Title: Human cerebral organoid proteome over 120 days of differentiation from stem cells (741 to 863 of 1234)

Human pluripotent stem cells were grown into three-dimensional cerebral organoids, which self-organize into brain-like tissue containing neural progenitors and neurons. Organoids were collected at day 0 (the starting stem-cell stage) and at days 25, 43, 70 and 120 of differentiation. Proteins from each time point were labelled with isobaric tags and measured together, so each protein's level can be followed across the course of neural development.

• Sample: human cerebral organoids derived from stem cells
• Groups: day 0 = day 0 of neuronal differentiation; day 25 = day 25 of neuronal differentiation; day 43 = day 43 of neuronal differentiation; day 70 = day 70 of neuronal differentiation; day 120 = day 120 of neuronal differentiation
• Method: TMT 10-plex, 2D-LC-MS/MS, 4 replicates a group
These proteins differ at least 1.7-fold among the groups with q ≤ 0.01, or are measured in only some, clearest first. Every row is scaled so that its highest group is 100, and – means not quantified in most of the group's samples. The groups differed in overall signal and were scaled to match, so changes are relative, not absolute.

• CNPY4 Protein canopy homolog 4: day 0 = 46, day 25 = 100, day 43 = 86, day 70 = 75, day 120 = 73
• LRPPRC Leucine-rich PPR motif-containing protein, mitochondrial: day 0 = 100, day 25 = 67, day 43 = 51, day 70 = 44, day 120 = 40
• WDR74 WD repeat-containing protein 74: day 0 = 100, day 25 = 60, day 43 = 51, day 70 = 41, day 120 = 41
• TIMM50 Mitochondrial import inner membrane translocase subunit TIM50: day 0 = 100, day 25 = 91, day 43 = 72, day 70 = 62, day 120 = 56
• OPTN Optineurin: day 0 = 38, day 25 = 42, day 43 = 62, day 70 = 100, day 120 = 96
• NT5DC2 5'-nucleotidase domain-containing protein 2: day 0 = 100, day 25 = 83, day 43 = 81, day 70 = 65, day 120 = 54
• SPTLC1 Serine palmitoyltransferase 1: day 0 = 100, day 25 = 77, day 43 = 65, day 70 = 53, day 120 = 50
• BEND3 BEN domain-containing protein 3: day 0 = 100, day 25 = 86, day 43 = 68, day 70 = 50, day 120 = 47
• POGZ Pogo transposable element with ZNF domain: day 0 = 74, day 25 = 100, day 43 = 70, day 70 = 61, day 120 = 55
• ALDH9A1 4-trimethylaminobutyraldehyde dehydrogenase: day 0 = 56, day 25 = 59, day 43 = 66, day 70 = 78, day 120 = 100
• TBCA Tubulin-specific chaperone A: day 0 = 52, day 25 = 67, day 43 = 85, day 70 = 100, day 120 = 97
• SPTAN1 Spectrin alpha chain, non-erythrocytic 1: day 0 = 60, day 25 = 58, day 43 = 73, day 70 = 95, day 120 = 100
• ELAVL1 ELAV-like protein 1: day 0 = 63, day 25 = 100, day 43 = 73, day 70 = 55, day 120 = 52
• ANXA6 Annexin A6: day 0 = 41, day 25 = 100, day 43 = 63, day 70 = 55, day 120 = 63
• ITGA6 Integrin alpha-6: day 0 = 100, day 25 = 98, day 43 = 64, day 70 = 52, day 120 = 50
• RRBP1 Ribosome-binding protein 1: day 0 = 100, day 25 = 71, day 43 = 64, day 70 = 57, day 120 = 57
• RABEP1 Rab GTPase-binding effector protein 1: day 0 = 47, day 25 = 62, day 43 = 76, day 70 = 97, day 120 = 100
• MFAP1 Microfibrillar-associated protein 1: day 0 = 77, day 25 = 100, day 43 = 75, day 70 = 52, day 120 = 48
• DDAH1 N(G),N(G)-dimethylarginine dimethylaminohydrolase 1: day 0 = 40, day 25 = 43, day 43 = 45, day 70 = 67, day 120 = 100
• DIP2B Disco-interacting protein 2 homolog B: day 0 = 55, day 25 = 58, day 43 = 75, day 70 = 90, day 120 = 100
• FBN2 Fibrillin-2: day 0 = 46, day 25 = 100, day 43 = 68, day 70 = 52, day 120 = 47
• RBM22 Pre-mRNA-splicing factor RBM22: day 0 = 70, day 25 = 100, day 43 = 79, day 70 = 60, day 120 = 52
• ANK2 Ankyrin-2: day 0 = 53, day 25 = 53, day 43 = 65, day 70 = 93, day 120 = 100
• LRRC4B Leucine-rich repeat-containing protein 4B: day 0 = 45, day 25 = 48, day 43 = 71, day 70 = 97, day 120 = 100
• NADK2 NAD kinase 2, mitochondrial: day 0 = 46, day 25 = 70, day 43 = 68, day 70 = 86, day 120 = 100
• VBP1 Prefoldin subunit 3: day 0 = 52, day 25 = 66, day 43 = 85, day 70 = 100, day 120 = 94
• FBXL20 F-box/LRR-repeat protein 20: day 0 = 49, day 25 = 94, day 43 = 100, day 70 = 93, day 120 = 89
• UBE2G1 Ubiquitin-conjugating enzyme E2 G1: day 0 = 100, day 25 = 63, day 43 = 60, day 70 = 59, day 120 = 51
• H2BC21/H2BC11/H2BC3/… Histone H2B type 2-E: day 0 = 36, day 25 = 100, day 43 = 62, day 70 = 46, day 120 = 43
• GFM1 Elongation factor G, mitochondrial: day 0 = 100, day 25 = 63, day 43 = 60, day 70 = 51, day 120 = 51
• ATP1A2 Sodium/potassium-transporting ATPase subunit alpha-2: day 0 = 48, day 25 = 57, day 43 = 60, day 70 = 74, day 120 = 100
• PLXNA2 Plexin-A2: day 0 = 49, day 25 = 64, day 43 = 87, day 70 = 100, day 120 = 83
• ATP6V1H V-type proton ATPase subunit H: day 0 = 59, day 25 = 57, day 43 = 69, day 70 = 95, day 120 = 100
• RPL18A Large ribosomal subunit protein eL20: day 0 = 100, day 25 = 77, day 43 = 60, day 70 = 55, day 120 = 56
• SRR Serine racemase: day 0 = 38, day 25 = 65, day 43 = 70, day 70 = 93, day 120 = 100
• PBRM1 Protein polybromo-1: day 0 = 68, day 25 = 100, day 43 = 68, day 70 = 57, day 120 = 53
• MRPL49 Large ribosomal subunit protein mL49: day 0 = 100, day 25 = 74, day 43 = 61, day 70 = 46, day 120 = 47
• RPL34 Large ribosomal subunit protein eL34: day 0 = 100, day 25 = 89, day 43 = 60, day 70 = 46, day 120 = 47
• RPL8 Large ribosomal subunit protein uL2: day 0 = 100, day 25 = 77, day 43 = 57, day 70 = 43, day 120 = 45
• GMFB Glia maturation factor beta: day 0 = 54, day 25 = 61, day 43 = 67, day 70 = 94, day 120 = 100
• BCLAF1 Bcl-2-associated transcription factor 1: day 0 = 62, day 25 = 100, day 43 = 75, day 70 = 55, day 120 = 46
• AKAP1 A-kinase anchor protein 1, mitochondrial: day 0 = 100, day 25 = 60, day 43 = 47, day 70 = 55, day 120 = 51
• CDH2 Cadherin-2: day 0 = 55, day 25 = 95, day 43 = 100, day 70 = 98, day 120 = 97
• PHIP PH-interacting protein: day 0 = 69, day 25 = 100, day 43 = 66, day 70 = 58, day 120 = 54
• NUP205 Nuclear pore complex protein Nup205: day 0 = 98, day 25 = 100, day 43 = 71, day 70 = 61, day 120 = 57
• ERI3 ERI1 exoribonuclease 3: day 0 = 52, day 25 = 63, day 43 = 79, day 70 = 90, day 120 = 100
• LASP1 LIM and SH3 domain protein 1: day 0 = 68, day 25 = 53, day 43 = 64, day 70 = 90, day 120 = 100
• GALC Galactocerebrosidase: day 0 = 51, day 25 = 79, day 43 = 79, day 70 = 82, day 120 = 100
• PEX1 Peroxisomal ATPase PEX1: day 0 = 100, day 25 = 74, day 43 = 60, day 70 = 56, day 120 = 50
• PIP4K2B Phosphatidylinositol 5-phosphate 4-kinase type-2 beta: day 0 = 51, day 25 = 61, day 43 = 72, day 70 = 98, day 120 = 100
• WDR75 WD repeat-containing protein 75: day 0 = 100, day 25 = 65, day 43 = 47, day 70 = 44, day 120 = 44
• POU3F2 POU domain, class 3, transcription factor 2: day 0 = 57, day 25 = 100, day 43 = 96, day 70 = 61, day 120 = 53
• NSD2 Histone-lysine N-methyltransferase NSD2: day 0 = 55, day 25 = 100, day 43 = 67, day 70 = 47, day 120 = 43
• TPR Nucleoprotein TPR: day 0 = 100, day 25 = 85, day 43 = 79, day 70 = 60, day 120 = 57
• SCCPDH Saccharopine dehydrogenase-like oxidoreductase: day 0 = 53, day 25 = 96, day 43 = 92, day 70 = 93, day 120 = 100
• ARMCX2 Armadillo repeat-containing X-linked protein 2: day 0 = 100, day 25 = 59, day 43 = 48, day 70 = 50, day 120 = 57
• MARK3 MAP/microtubule affinity-regulating kinase 3: day 0 = 56, day 25 = 64, day 43 = 73, day 70 = 97, day 120 = 100
• ZMPSTE24 CAAX prenyl protease 1 homolog: day 0 = 100, day 25 = 92, day 43 = 60, day 70 = 58, day 120 = 56
• UBE2V1 Ubiquitin-conjugating enzyme E2 variant 1: day 0 = 52, day 25 = 59, day 43 = 79, day 70 = 99, day 120 = 100
• SACM1L Phosphatidylinositol-3-phosphatase SAC1: day 0 = 100, day 25 = 75, day 43 = 62, day 70 = 57, day 120 = 58
• PANK4 4'-phosphopantetheine phosphatase: day 0 = 54, day 25 = 66, day 43 = 76, day 70 = 92, day 120 = 100
• YWHAH 14-3-3 protein eta: day 0 = 55, day 25 = 54, day 43 = 74, day 70 = 97, day 120 = 100
• RSL1D1 Ribosomal L1 domain-containing protein 1: day 0 = 100, day 25 = 75, day 43 = 50, day 70 = 40, day 120 = 43
• DDX3X ATP-dependent RNA helicase DDX3X: day 0 = 100, day 25 = 68, day 43 = 61, day 70 = 56, day 120 = 53
• THRAP3 Thyroid hormone receptor-associated protein 3: day 0 = 68, day 25 = 100, day 43 = 75, day 70 = 60, day 120 = 48
• NRM Nurim: day 0 = 60, day 25 = 100, day 43 = 75, day 70 = 62, day 120 = 55
• SF3A2 Splicing factor 3A subunit 2: day 0 = 74, day 25 = 100, day 43 = 85, day 70 = 62, day 120 = 52
• IDE Insulin-degrading enzyme: day 0 = 100, day 25 = 78, day 43 = 68, day 70 = 60, day 120 = 53
• HECA Headcase protein homolog: day 0 = 41, day 25 = 55, day 43 = 81, day 70 = 84, day 120 = 100
• FABP5 Fatty acid-binding protein 5: day 0 = 50, day 25 = 41, day 43 = 55, day 70 = 82, day 120 = 100
• SUN2 SUN domain-containing protein 2: day 0 = 47, day 25 = 100, day 43 = 70, day 70 = 55, day 120 = 49
• PTRH2 Peptidyl-tRNA hydrolase 2, mitochondrial: day 0 = 100, day 25 = 63, day 43 = 58, day 70 = 52, day 120 = 55
• ACTR10 Actin-related protein 10: day 0 = 55, day 25 = 70, day 43 = 83, day 70 = 100, day 120 = 96
• NDUFA7 NADH dehydrogenase [ubiquinone] 1 alpha subcomplex subunit 7: day 0 = 100, day 25 = 77, day 43 = 70, day 70 = 59, day 120 = 56
• SRSF10 Serine/arginine-rich splicing factor 10: day 0 = 83, day 25 = 100, day 43 = 76, day 70 = 62, day 120 = 56
• PLOD1 Procollagen-lysine,2-oxoglutarate 5-dioxygenase 1: day 0 = 76, day 25 = 100, day 43 = 63, day 70 = 55, day 120 = 54
• GRPEL1 GrpE protein homolog 1, mitochondrial: day 0 = 100, day 25 = 56, day 43 = 63, day 70 = 57, day 120 = 57
• PRC1 Protein regulator of cytokinesis 1: day 0 = 99, day 25 = 100, day 43 = 88, day 70 = 61, day 120 = 54
• MPHOSPH10 U3 small nucleolar ribonucleoprotein protein MPP10: day 0 = 100, day 25 = 63, day 43 = 51, day 70 = 43, day 120 = 46
• EPHX2 Bifunctional epoxide hydrolase 2: day 0 = 51, day 25 = 86, day 43 = 92, day 70 = 93, day 120 = 100
• DBT Lipoamide acyltransferase component of branched-chain alpha-keto acid dehydrogenase complex, mitochondrial: day 0 = 100, day 25 = 59, day 43 = 63, day 70 = 54, day 120 = 56
• AKT3 RAC-gamma serine/threonine-protein kinase: day 0 = 47, day 25 = 61, day 43 = 89, day 70 = 100, day 120 = 97
• HDGFL3 Hepatoma-derived growth factor-related protein 3: day 0 = 47, day 25 = 77, day 43 = 79, day 70 = 100, day 120 = 99
• TYMS Thymidylate synthase: day 0 = 61, day 25 = 81, day 43 = 100, day 70 = 63, day 120 = 53
• MRPL24 Large ribosomal subunit protein uL24m: day 0 = 100, day 25 = 83, day 43 = 62, day 70 = 49, day 120 = 46
• PFDN6 Prefoldin subunit 6: day 0 = 57, day 25 = 69, day 43 = 92, day 70 = 100, day 120 = 96
• RPS15 Small ribosomal subunit protein uS19: day 0 = 100, day 25 = 76, day 43 = 64, day 70 = 56, day 120 = 54
• RAB2B Ras-related protein Rab-2B: day 0 = 53, day 25 = 70, day 43 = 84, day 70 = 100, day 120 = 95
• LZIC Protein LZIC: day 0 = 46, day 25 = 57, day 43 = 72, day 70 = 92, day 120 = 100
• TOM1 Target of Myb1 membrane trafficking protein: day 0 = 52, day 25 = 61, day 43 = 74, day 70 = 83, day 120 = 100
• NAPB Beta-soluble NSF attachment protein: day 0 = 55, day 25 = 57, day 43 = 74, day 70 = 92, day 120 = 100
• PTN Pleiotrophin: day 0 = 38, day 25 = 51, day 43 = 46, day 70 = 77, day 120 = 100
• SORBS1 Sorbin and SH3 domain-containing protein 1: day 0 = 63, day 25 = 56, day 43 = 76, day 70 = 92, day 120 = 100
• IGF2R Cation-independent mannose-6-phosphate receptor: day 0 = 100, day 25 = 67, day 43 = 60, day 70 = 55, day 120 = 56
• TRIO Triple functional domain protein: day 0 = 54, day 25 = 62, day 43 = 75, day 70 = 100, day 120 = 93
• MYCBP c-Myc-binding protein: day 0 = 100, day 25 = 100, day 43 = 83, day 70 = 53, day 120 = 52
• CA8 Carbonic anhydrase-related protein: day 0 = 43, day 25 = 39, day 43 = 39, day 70 = 77, day 120 = 100
• ATP1A3 Sodium/potassium-transporting ATPase subunit alpha-3: day 0 = 56, day 25 = 62, day 43 = 72, day 70 = 95, day 120 = 100
• DYNLRB1 Dynein light chain roadblock-type 1: day 0 = 52, day 25 = 61, day 43 = 86, day 70 = 100, day 120 = 99
• ZMYM2 Zinc finger MYM-type protein 2: day 0 = 100, day 25 = 77, day 43 = 68, day 70 = 56, day 120 = 54
• PTGR3 Prostaglandin reductase 3: day 0 = 50, day 25 = 100, day 43 = 91, day 70 = 91, day 120 = 83
• PLRG1 Pleiotropic regulator 1: day 0 = 75, day 25 = 100, day 43 = 69, day 70 = 51, day 120 = 51
• GOPC Golgi-associated PDZ and coiled-coil motif-containing protein: day 0 = 100, day 25 = 54, day 43 = 59, day 70 = 71, day 120 = 71
• C1QBP Complement component 1 Q subcomponent-binding protein, mitochondrial: day 0 = 100, day 25 = 71, day 43 = 55, day 70 = 55, day 120 = 54
• RPS28 Small ribosomal subunit protein eS28: day 0 = 100, day 25 = 78, day 43 = 81, day 70 = 58, day 120 = 51
• HNRNPL Heterogeneous nuclear ribonucleoprotein L: day 0 = 88, day 25 = 100, day 43 = 79, day 70 = 61, day 120 = 55
• GATM Glycine amidinotransferase, mitochondrial: day 0 = 60, day 25 = 55, day 43 = 59, day 70 = 82, day 120 = 100
• RPL12 Large ribosomal subunit protein uL11: day 0 = 100, day 25 = 74, day 43 = 73, day 70 = 60, day 120 = 56
• RBM28 RNA-binding protein 28: day 0 = 100, day 25 = 85, day 43 = 59, day 70 = 52, day 120 = 54
• RPL5 Large ribosomal subunit protein uL18: day 0 = 100, day 25 = 79, day 43 = 69, day 70 = 55, day 120 = 52
• RPL18 Large ribosomal subunit protein eL18: day 0 = 100, day 25 = 83, day 43 = 62, day 70 = 46, day 120 = 50
• DAZAP1 DAZ-associated protein 1: day 0 = 100, day 25 = 65, day 43 = 59, day 70 = 55, day 120 = 56
• ZNF219 Zinc finger protein 219: day 0 = 67, day 25 = 100, day 43 = 83, day 70 = 56, day 120 = 47
• RABGAP1 Rab GTPase-activating protein 1: day 0 = 51, day 25 = 60, day 43 = 77, day 70 = 96, day 120 = 100
• MAPK8IP3 C-Jun-amino-terminal kinase-interacting protein 3: day 0 = 45, day 25 = 76, day 43 = 85, day 70 = 98, day 120 = 100
• CIT Citron Rho-interacting kinase: day 0 = 100, day 25 = 66, day 43 = 64, day 70 = 50, day 120 = 48
• YBX3 Y-box-binding protein 3: day 0 = 100, day 25 = 73, day 43 = 58, day 70 = 45, day 120 = 41
• RSF1 Remodeling and spacing factor 1: day 0 = 68, day 25 = 100, day 43 = 71, day 70 = 53, day 120 = 48
• SEC24C Protein transport protein Sec24C: day 0 = 54, day 25 = 72, day 43 = 83, day 70 = 94, day 120 = 100
• APBB1 Amyloid beta precursor protein binding family B member 1: day 0 = 41, day 25 = 61, day 43 = 80, day 70 = 100, day 120 = 100
• RPL7A Large ribosomal subunit protein eL8: day 0 = 100, day 25 = 80, day 43 = 58, day 70 = 44, day 120 = 47
• MAPRE2 Microtubule-associated protein RP/EB family member 2: day 0 = 60, day 25 = 53, day 43 = 67, day 70 = 98, day 120 = 100
• MRPL9 Large ribosomal subunit protein bL9m: day 0 = 100, day 25 = 88, day 43 = 65, day 70 = 53, day 120 = 52